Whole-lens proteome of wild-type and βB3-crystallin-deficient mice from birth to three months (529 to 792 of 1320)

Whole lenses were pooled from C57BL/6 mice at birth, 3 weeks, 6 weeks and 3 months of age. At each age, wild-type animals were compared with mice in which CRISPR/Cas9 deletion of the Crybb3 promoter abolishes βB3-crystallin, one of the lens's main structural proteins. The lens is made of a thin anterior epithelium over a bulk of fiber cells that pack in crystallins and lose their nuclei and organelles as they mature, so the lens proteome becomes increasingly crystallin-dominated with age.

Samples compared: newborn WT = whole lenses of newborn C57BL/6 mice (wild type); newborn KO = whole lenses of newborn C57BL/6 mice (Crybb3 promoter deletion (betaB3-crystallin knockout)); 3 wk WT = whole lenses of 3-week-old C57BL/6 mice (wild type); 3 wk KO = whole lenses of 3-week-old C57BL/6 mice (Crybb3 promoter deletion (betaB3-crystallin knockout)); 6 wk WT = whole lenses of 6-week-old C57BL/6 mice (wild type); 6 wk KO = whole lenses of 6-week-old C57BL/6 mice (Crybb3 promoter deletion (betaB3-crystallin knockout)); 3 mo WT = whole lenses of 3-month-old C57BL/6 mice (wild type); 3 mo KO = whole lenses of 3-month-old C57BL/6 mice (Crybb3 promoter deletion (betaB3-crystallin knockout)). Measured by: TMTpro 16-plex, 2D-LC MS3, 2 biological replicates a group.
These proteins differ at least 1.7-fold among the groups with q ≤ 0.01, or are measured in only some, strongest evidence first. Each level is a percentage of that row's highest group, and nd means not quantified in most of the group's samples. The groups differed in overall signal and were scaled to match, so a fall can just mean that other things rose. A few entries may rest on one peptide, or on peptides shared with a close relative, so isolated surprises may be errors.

gene_name	description	newborn WT	newborn KO	3 wk WT	3 wk KO	6 wk WT	6 wk KO	3 mo WT	3 mo KO
Abhd14b	Putative protein-lysine deacylase ABHD14B	30	29	65	56	89	68	100	93
Ndufa5	NADH dehydrogenase [ubiquinone] 1 alpha subcomplex subunit 5	89	100	56	59	34	41	29	34
Akr7a2	Aflatoxin B1 aldehyde reductase member 2	44	38	79	65	90	66	100	85
Rpl13	Large ribosomal subunit protein eL13	100	92	61	62	53	52	44	44
Pnpla6	Patatin-like phospholipase domain-containing protein 6	77	87	100	55	38	20	44	41
Hspd1	60 kDa heat shock protein, mitochondrial	100	83	46	41	35	39	37	40
Tpr	Nucleoprotein TPR	100	91	60	61	57	54	43	40
Hnrnpl	Heterogeneous nuclear ribonucleoprotein L	100	76	50	41	42	38	33	32
Bcar3	Breast cancer anti-estrogen resistance protein 3 homolog	93	100	58	57	29	38	29	32
Plekhg5	Pleckstrin homology domain-containing family G member 5	33	37	68	63	74	92	100	85
Ppm1e	Protein phosphatase 1E	28	40	53	93	75	100	60	73
Cycs	Cytochrome c, somatic	100	85	58	42	50	35	36	37
Lgmn	Legumain	33	35	62	44	89	55	100	70
Nap1l1	Nucleosome assembly protein 1-like 1	73	100	70	65	46	53	33	32
Atrx	Transcriptional regulator ATRX	100	88	51	38	21	39	42	35
Aamp	Angio-associated migratory protein	100	85	34	33	43	26	34	37
Nsdhl	Sterol-4-alpha-carboxylate 3-dehydrogenase, decarboxylating	100	87	40	33	26	23	17	19
Hmgb2	High mobility group protein B2	100	56	26	22	27	24	26	26
Gls	Glutaminase kidney isoform, mitochondrial	100	99	64	46	48	41	44	42
Mtmr6	Phosphatidylinositol-3,5-bisphosphate 3-phosphatase MTMR6	29	34	52	42	63	62	89	100
Acta2	Actin, aortic smooth muscle	40	47	72	75	88	85	100	96
Tagln	Transgelin	31	39	72	73	99	73	78	100
Ndufa2	NADH dehydrogenase [ubiquinone] 1 alpha subcomplex subunit 2	100	90	49	45	40	47	36	30
Ccdc85c	Coiled-coil domain-containing protein 85C	91	100	42	40	26	30	26	27
Asns	Asparagine synthetase [glutamine-hydrolyzing]	100	87	72	55	38	39	39	37
Urod	Uroporphyrinogen decarboxylase	99	100	62	48	46	51	31	45
Pdxk	Pyridoxal kinase	33	33	63	51	68	67	81	100
Lamp1	Lysosome-associated membrane glycoprotein 1	100	92	50	44	39	32	32	39
Bfsp1	Filensin	36	47	87	92	94	83	100	86
Cyfip1	Cytoplasmic FMR1-interacting protein 1	36	42	61	65	66	77	97	100
Trim28	Transcription intermediary factor 1-beta	100	74	46	42	40	38	41	38
Esd	S-formylglutathione hydrolase	44	49	64	66	75	79	89	100
Gabarapl1	Gamma-aminobutyric acid receptor-associated protein-like 1	28	40	56	57	81	79	89	100
Phf5a	PHD finger-like domain-containing protein 5A	100	85	44	41	31	38	31	30
Psmb4	Proteasome subunit beta type-4	41	44	64	75	77	85	86	100
Gsn	Gelsolin	42	48	66	67	79	80	100	99
Cdc37	Hsp90 co-chaperone Cdc37	100	94	69	68	55	57	42	43
Calu	Calumenin	100	87	64	60	50	53	38	41
Cs	Citrate synthase, mitochondrial	100	82	50	47	42	42	39	39
Rbm25	RNA-binding protein 25	100	85	57	53	54	44	38	43
Cryge	Gamma-crystallin E	31	42	93	98	100	82	97	89
Yy1	Transcriptional repressor protein YY1	100	63	39	33	31	29	25	25
Inpp5a	Inositol polyphosphate-5-phosphatase A	37	45	63	79	89	86	84	100
Adnp	Activity-dependent neuroprotector homeobox protein	100	85	39	21	nd	22	nd	nd
Raver1	Ribonucleoprotein PTB-binding 1	100	71	64	21	nd	28	37	28
Scrn1	Secernin-1	44	44	79	86	87	100	89	97
Prelid3a	PRELI domain containing protein 3A	29	31	52	54	57	65	80	100
Ubxn4	UBX domain-containing protein 4	100	96	46	39	26	45	22	26
Gcsh	Glycine cleavage system H protein, mitochondrial	100	100	65	64	35	44	33	28
Ctnnd2	Catenin delta-2	37	37	42	34	57	50	100	58
Rras	Ras-related protein R-Ras	37	44	53	75	74	76	92	100
Mrpl12	Large ribosomal subunit protein bL12m	100	99	56	51	40	51	52	34
Ssr4	Translocon-associated protein subunit delta	100	85	49	42	38	43	31	22
Cox6b1	Cytochrome c oxidase subunit 6B1	100	80	36	28	22	28	59	29
Fsd1l	FSD1-like protein	100	62	29	31	22	40	27	20
Cotl1	Coactosin-like protein	45	56	79	85	89	95	96	100
Maged2	MAGE family member D2	89	100	57	58	42	43	36	44
Ctnnb1	Catenin beta-1	44	48	63	64	79	72	100	93
Ahsa1	Activator of 90 kDa heat shock protein ATPase homolog 1	42	47	75	88	79	90	94	100
Pla2g7	Platelet-activating factor acetylhydrolase	64	100	56	50	35	36	38	46
Pea15	Astrocytic phosphoprotein PEA-15	37	45	100	94	78	84	79	75
H2ax	Histone H2AX	100	64	28	21	26	23	24	25
Sec16a	Protein transport protein Sec16A	94	100	67	54	40	40	28	38
Celf1	CUGBP Elav-like family member 1	93	100	51	43	35	41	30	37
Hdhd2	Haloacid dehalogenase-like hydrolase domain-containing protein 2	44	46	67	66	84	80	99	100
Lhpp	Phospholysine phosphohistidine inorganic pyrophosphate phosphatase	21	41	nd	57	76	76	nd	100
Phpt1	14 kDa phosphohistidine phosphatase	45	51	78	80	87	91	87	100
Sdf2	Stromal cell-derived factor 2	100	85	63	49	25	39	21	33
Nsun2	RNA cytosine C(5)-methyltransferase NSUN2	100	92	60	56	42	42	41	45
Hint3	Adenosine 5'-monophosphoramidase HINT3	33	35	82	82	87	100	78	93
Dhx9	ATP-dependent RNA helicase A	100	80	47	41	38	37	35	37
Cpq	Carboxypeptidase Q	94	100	58	62	31	41	20	43
G3bp2	Ras GTPase-activating protein-binding protein 2	93	100	93	88	56	59	39	32
Selenof	Selenoprotein F	95	100	61	58	48	45	26	24
Arl2	ADP-ribosylation factor-like protein 2	44	48	71	73	86	78	93	100
Psat1	Phosphoserine aminotransferase	51	49	80	78	88	93	100	98
Mtdh	Protein LYRIC	92	100	55	62	34	50	45	16
Rbmxl1	RNA binding motif protein, X-linked-like-1	100	95	65	51	37	50	43	23
Shmt1	Serine hydroxymethyltransferase, cytosolic	23	23	71	100	36	32	63	86
Srsf10	Serine/arginine-rich splicing factor 10	100	88	46	45	43	43	37	42
Rcn1	Reticulocalbin-1	81	100	67	62	37	37	24	23
Txnrd2	Thioredoxin reductase 2, mitochondrial	100	94	67	53	62	60	22	31
Fubp1	Far upstream element-binding protein 1	100	79	51	53	43	42	35	34
Cryzl2	Quinone oxidoreductase-like protein 2	22	22	43	61	100	56	70	88
Hnrnpd	Heterogeneous nuclear ribonucleoprotein D0	100	77	56	47	46	43	39	37
Eci1	Enoyl-CoA delta isomerase 1, mitochondrial	96	100	64	56	55	48	47	45
Acy1	Aminoacylase-1	33	34	46	46	68	58	100	68
Ythdf3	YTH domain-containing family protein 3	100	90	63	68	42	29	22	55
Wdsub1	WD repeat, SAM and U-box domain-containing protein 1	36	40	50	62	76	83	87	100
Akr1e2	1,5-anhydro-D-fructose reductase	45	48	68	71	90	84	91	100
Tmed10	Transmembrane emp24 domain-containing protein 10	100	85	59	52	44	48	41	44
Prps2	Ribose-phosphate pyrophosphokinase 2	37	33	49	47	78	66	96	100
Prpsap1	Phosphoribosyl pyrophosphate synthase-associated protein 1	40	40	59	66	76	78	92	100
Myof	Myoferlin	22	30	55	59	77	84	70	100
Gcn1	Stalled ribosome sensor GCN1	100	97	70	72	56	57	51	47
Tpt1	Translationally-controlled tumor protein	85	94	100	100	70	75	50	48
Ociad2	OCIA domain-containing protein 2	100	66	41	31	46	25	36	33
Ptms	Parathymosin	100	52	46	32	34	18	17	21
Blvra	Biliverdin reductase A	45	51	68	71	82	84	92	100
Tmem165	Putative divalent cation/proton antiporter TMEM165	100	99	63	48	29	34	40	35
Glb1	Beta-galactosidase	100	92	58	50	37	34	42	35
Bmper	BMP-binding endothelial regulator protein	100	94	43	31	27	21	22	24
Gigyf2	GRB10-interacting GYF protein 2	100	95	32	23	nd	26	nd	nd
Cnrip1	CB1 cannabinoid receptor-interacting protein 1	37	42	73	83	80	88	92	100
Atox1	Copper transport protein ATOX1	92	98	100	92	58	61	48	44
Vti1b	Vesicle transport through interaction with t-SNAREs homolog 1B	87	100	44	41	22	24	nd	21
Hp1bp3	Heterochromatin protein 1-binding protein 3	100	92	54	52	48	49	37	46
Srp54	Signal recognition particle subunit SRP54	94	100	66	67	46	49	39	44
Prps1	Ribose-phosphate pyrophosphokinase 1	42	43	63	66	100	75	84	95
Rpl36a	Large ribosomal subunit protein eL42	100	90	76	77	59	66	47	54
Bola2	BolA-like protein 2	93	100	92	79	51	57	43	51
Ccnq	Cyclin-Q	30	43	70	96	80	79	84	100
Ptpa	Serine/threonine-protein phosphatase 2A activator	49	51	67	72	79	83	93	100
H3-5	Histone H3.3C	100	88	59	44	35	37	30	25
Arl3	ADP-ribosylation factor-like protein 3	48	55	78	82	90	99	93	100
Eif4g1	Eukaryotic translation initiation factor 4 gamma 1	87	100	81	80	57	62	43	38
Rbm39	RNA-binding protein 39	100	75	46	32	33	33	40	34
Ptpn11	Tyrosine-protein phosphatase non-receptor type 11	47	50	72	74	94	85	100	95
Vwa5a	von Willebrand factor A domain-containing protein 5A	42	53	69	90	80	100	88	100
Erp44	Endoplasmic reticulum resident protein 44	100	85	57	61	48	53	52	40
Vapb	Vesicle-associated membrane protein-associated protein B	94	100	61	53	46	47	36	32
Sptan1	Spectrin alpha chain, non-erythrocytic 1	44	50	75	76	90	87	100	93
Ddost	Dolichyl-diphosphooligosaccharide--protein glycosyltransferase 48 kDa subunit	100	89	51	46	34	36	41	37
Hsph1	Heat shock protein 105 kDa	100	82	55	56	41	52	40	42
Bclaf1	Bcl-2-associated transcription factor 1	100	82	46	38	40	37	39	43
Rasa1	RAS p21 protein activator 1	79	100	64	58	58	62	34	55
Rala	Ras-related protein Ral-A	40	48	54	71	76	87	85	100
Galnt2	Polypeptide N-acetylgalactosaminyltransferase 2	100	94	56	43	40	37	46	47
Fen1	Flap endonuclease 1	100	73	34	21	67	51	44	56
Rab6a	Ras-related protein Rab-6A	42	43	57	63	71	85	100	100
Ilf3	Interleukin enhancer-binding factor 3	100	80	56	46	48	44	45	41
Tkt	Transketolase	46	42	69	71	81	91	89	100
Oplah	5-oxoprolinase	44	43	73	56	79	68	100	79
Srsf3	Serine/arginine-rich splicing factor 3	100	78	54	56	48	42	33	32
Pdhb	Pyruvate dehydrogenase E1 component subunit beta, mitochondrial	100	96	69	69	61	55	51	48
Alcam	CD166 antigen	37	41	53	72	100	78	98	92
Nudt16l1	Tudor-interacting repair regulator protein	53	50	53	60	77	76	94	100
Lap3	Cytosol aminopeptidase	46	56	68	88	81	88	84	100
Tfrc	Transferrin receptor protein 1	100	81	65	61	48	47	34	26
Ero1a	ERO1-like protein alpha	100	89	63	56	46	44	36	40
Larp4b	La-related protein 4B	72	100	45	66	24	22	47	18
Wipi1	WD repeat domain phosphoinositide-interacting protein 1	46	45	76	86	78	90	100	94
Rraga	Ras-related GTP-binding protein A	43	44	68	67	79	87	96	100
Mgmt	Methylated-DNA--protein-cysteine methyltransferase	31	30	53	65	100	72	68	85
Rpl32	Large ribosomal subunit protein eL32	100	94	78	78	56	58	48	49
Hmgb1	High mobility group protein B1	100	62	38	32	33	28	27	30
Gss	Glutathione synthetase	44	58	69	79	78	83	93	100
Tpm2	Tropomyosin beta chain	30	34	67	52	74	66	100	96
Snrnp200	U5 small nuclear ribonucleoprotein 200 kDa helicase	100	83	54	48	45	45	41	40
Ppm1f	Protein phosphatase 1F	38	46	64	63	84	76	100	97
Hadh	Hydroxyacyl-coenzyme A dehydrogenase, mitochondrial	100	92	61	58	59	47	45	48
Nit2	Omega-amidase NIT2	43	47	60	65	76	78	88	100
Golga3	Golgin subfamily A member 3	27	38	51	56	82	83	91	100
Elp1	Elongator complex protein 1	100	99	72	67	51	55	52	53
Nploc4	Nuclear protein localization protein 4 homolog	47	52	80	86	94	91	100	87
Ywhae	14-3-3 protein epsilon	54	51	66	66	85	79	100	100
Cxadr	Coxsackievirus and adenovirus receptor homolog	48	50	59	58	85	79	96	100
Srp72	Signal recognition particle subunit SRP72	100	97	71	69	53	58	51	48
Gbf1	Golgi-specific brefeldin A-resistance guanine nucleotide exchange factor 1	90	100	72	76	52	61	49	52
Top2b	DNA topoisomerase 2-beta	100	80	51	46	45	42	42	46
Msh2	DNA mismatch repair protein Msh2	100	62	32	39	39	34	21	20
Upf1	Regulator of nonsense transcripts 1	100	95	70	59	52	50	48	49
Ensa	Alpha-endosulfine	100	92	68	67	56	59	41	42
Rab33b	Ras-related protein Rab-33B	23	25	29	50	44	61	99	100
Grb2	Growth factor receptor-bound protein 2	48	52	58	75	77	78	88	100
Rer1	Protein RER1	97	100	77	57	42	40	48	38
Fundc2	FUN14 domain-containing protein 2	67	100	77	72	35	49	25	33
Gna12	Guanine nucleotide-binding protein subunit alpha-12	23	26	40	50	43	49	69	100
Ctps2	CTP synthase 2	49	46	69	67	87	89	93	100
Znf330	Zinc finger protein 330	84	100	80	59	27	48	29	25
Lman1	Protein ERGIC-53	100	92	53	45	48	44	38	41
Hdgfl2	Hepatoma-derived growth factor-related protein 2	100	73	54	40	26	34	25	nd
Bcap31	B-cell receptor-associated protein 31	91	100	64	65	47	50	41	40
Clint1	Clathrin interactor 1	100	94	60	58	49	47	39	37
Aldh1l1	Cytosolic 10-formyltetrahydrofolate dehydrogenase	40	37	53	52	71	73	72	100
Etfb	Electron transfer flavoprotein subunit beta	92	100	77	79	55	57	45	54
Vdac2	Non-selective voltage-gated ion channel VDAC2	100	95	57	55	51	50	48	54
Hypk	Huntingtin-interacting protein K	88	100	93	71	52	59	46	37
Mcm6	DNA replication licensing factor MCM6	100	49	28	25	26	24	27	25
Pgk1	Phosphoglycerate kinase 1	59	51	72	69	98	87	97	100
Pde6d	Retinal rod rhodopsin-sensitive cGMP 3',5'-cyclic phosphodiesterase subunit delta	44	46	71	81	86	88	95	100
Nxn	Nucleoredoxin	46	47	75	82	88	88	100	94
Ppp1r2	Protein phosphatase inhibitor 2	96	100	83	85	49	68	31	25
Mpped2	Metallophosphoesterase MPPED2	28	24	59	nd	93	65	100	89
Eml4	Echinoderm microtubule-associated protein-like 4	95	100	64	55	45	45	38	41
Pabpc4	Polyadenylate-binding protein	100	94	71	72	48	54	52	43
Uchl3	Ubiquitin carboxyl-terminal hydrolase isozyme L3	48	56	84	95	100	97	95	98
Gstm7	Glutathione S-transferase Mu 7	45	49	65	73	81	96	90	100
Ubfd1	Ubiquitin domain-containing protein UBFD1	93	100	73	74	57	62	43	43
Agfg1	Arf-GAP domain and FG repeat-containing protein 1	98	100	75	81	58	72	39	37
Puf60	Poly(U)-binding-splicing factor PUF60	100	90	54	47	46	50	42	48
Ndufa7	NADH dehydrogenase [ubiquinone] 1 alpha subcomplex subunit 7	100	97	52	50	55	44	36	49
Mblac2	Acyl-coenzyme A thioesterase MBLAC2	39	42	58	52	72	77	93	100
Kif1c	Kinesin-like protein KIF1C	33	46	75	80	83	77	97	100
Actn4	Alpha-actinin-4	51	53	73	78	91	85	98	100
Cpsf6	Cleavage and polyadenylation specificity factor subunit 6	100	79	43	47	41	28	32	32
Tmem47	Transmembrane protein 47	47	53	62	70	81	87	100	100
Srsf9	Serine/arginine-rich splicing factor 9	100	92	69	64	68	53	37	41
Vps33b	Vacuolar protein sorting-associated protein 33B	41	32	67	37	76	46	100	48
Tigar	Fructose-2,6-bisphosphatase TIGAR	30	33	74	61	88	67	100	81
Matr3	Matrin-3	100	76	54	46	45	43	46	40
Arcn1	Coatomer subunit delta	100	98	83	90	66	66	53	54
Prkar1a	cAMP-dependent protein kinase type I-alpha regulatory subunit	51	52	69	70	85	84	96	100
Msra	Mitochondrial peptide methionine sulfoxide reductase	39	49	76	83	100	98	98	96
Sod1	Superoxide dismutase [Cu-Zn]	40	44	74	82	100	86	100	99
Rsu1	Ras suppressor protein 1	49	52	61	65	80	93	92	100
Csk	Tyrosine-protein kinase CSK	49	51	70	68	80	89	92	100
Psmb1	Proteasome subunit beta type-1	47	55	66	75	80	89	89	100
Tra2b	Transformer-2 protein homolog beta	100	77	56	45	46	49	48	37
Rnh1	Ribonuclease inhibitor	45	56	78	94	93	100	87	94
Itsn1	Intersectin-1	100	98	78	70	40	51	33	36
Klc2	Kinesin light chain 2	88	85	63	100	61	72	52	37
Rpl4	Large ribosomal subunit protein uL4	100	96	66	62	54	59	52	53
Thumpd1	THUMP domain-containing protein 1	100	81	51	47	43	42	43	49
Pde12	2',5'-phosphodiesterase 12	40	39	68	73	100	91	97	94
Atp5f1a	ATP synthase F(1) complex subunit alpha, mitochondrial	100	93	57	47	51	47	51	51
Drg1	Developmentally-regulated GTP-binding protein 1	100	89	53	51	40	47	42	46
Kif5c	Kinesin heavy chain isoform 5C	87	100	65	65	52	53	34	45
Pcyox1l	Prenylcysteine oxidase 1-like	38	35	38	37	50	68	100	88
Tomm20	Mitochondrial import receptor subunit TOM20 homolog	100	91	46	46	36	45	26	47
Ivd	Isovaleryl-CoA dehydrogenase, mitochondrial	100	73	41	32	30	32	36	22
Capn3	Calpain-3	86	100	60	56	41	39	43	44
Vim	Vimentin	49	53	69	80	87	98	100	80
Tmpo	Lamina-associated polypeptide 2, isoforms alpha/zeta	100	54	38	37	46	28	35	31
Timm17b	Mitochondrial import inner membrane translocase subunit Tim17-B	43	42	44	48	70	75	75	100
Cad	Multifunctional protein CAD	100	90	60	53	51	50	47	47
Dph5	Diphthine methyl ester synthase	38	45	55	67	65	78	83	100
Ssu72	RNA polymerase II subunit A C-terminal domain phosphatase SSU72	78	100	69	60	51	50	53	30
Crmp1	Dihydropyrimidinase-related protein 1	31	22	44	44	82	55	94	100
Ranbp1	Ran-specific GTPase-activating protein	54	51	67	67	94	81	100	97
Ppp1cb	Serine/threonine-protein phosphatase PP1-beta catalytic subunit	44	44	65	65	85	89	100	98
Pitpnc1	Cytoplasmic phosphatidylinositol transfer protein 1	33	36	38	29	78	57	72	100
Ddx39b	Spliceosome RNA helicase Ddx39b	100	85	51	45	52	45	51	49
Serbp1	SERPINE1 mRNA-binding protein 1	90	100	81	78	61	62	37	40
Nomo1	BOS complex subunit NOMO1	97	100	66	61	60	55	44	50
Atp6v1a	V-type proton ATPase catalytic subunit A	53	52	63	67	78	78	91	100
Cisd1	CDGSH iron-sulfur domain-containing protein 1	86	100	74	73	55	52	39	37
Ap2s1	AP-2 complex subunit sigma	47	49	67	72	89	89	91	100
Hmox2	Heme oxygenase 2	100	95	62	56	56	50	44	41
Zfyve1	Zinc finger FYVE domain-containing protein 1	31	41	43	49	76	67	78	100
Snrnp40	U5 small nuclear ribonucleoprotein 40 kDa protein	100	74	46	44	40	46	48	28
Slc24a4	Sodium/potassium/calcium exchanger 4	31	26	79	73	75	72	86	100
Cd2ap	CD2-associated protein	93	100	72	69	49	59	41	49
Pc	Pyruvate carboxylase, mitochondrial	49	36	44	53	100	68	74	74
Ndufs7	NADH dehydrogenase [ubiquinone] iron-sulfur protein 7, mitochondrial	51	59	61	82	73	90	78	100
Herc4	Probable E3 ubiquitin-protein ligase HERC4	84	100	69	69	49	56	50	50
Map1s	Microtubule-associated protein 1S	100	95	63	57	51	49	54	46
Gipc1	PDZ domain-containing protein GIPC1	45	53	72	78	96	100	100	95
Pnn	Pinin	83	67	41	30	71	37	100	48
Rpl14	Large ribosomal subunit protein eL14	100	82	56	67	50	53	41	49
Rps6	Small ribosomal subunit protein eS6	100	93	67	70	54	59	49	58
Ddi2	Protein DDI1 homolog 2	96	100	77	67	57	69	36	40
Oga	Protein O-GlcNAcase	53	65	89	98	96	93	100	98
Ciapin1	Anamorsin	100	97	79	71	61	62	43	43
Sugt1	Protein SGT1 homolog	100	96	75	71	60	66	48	48
Cstf2	Cleavage stimulation factor subunit 2	100	85	60	75	87	30	33	nd
Clta	Clathrin light chain A	89	94	92	100	62	67	45	45
Zranb2	Zinc finger Ran-binding domain-containing protein 2	100	63	43	26	36	31	37	33
Rab14	Ras-related protein Rab-14	52	56	72	73	88	82	100	97
Por	NADPH--cytochrome P450 reductase	91	100	63	62	53	50	45	47
Pin4	Peptidyl-prolyl cis-trans isomerase NIMA-interacting 4	90	100	85	95	74	86	53	39
Ppia	Peptidyl-prolyl cis-trans isomerase A	53	53	78	86	86	100	74	80
Ppa2	Inorganic pyrophosphatase 2, mitochondrial	100	78	62	49	42	35	27	30
Septin9	Septin-9	100	97	59	55	51	46	63	49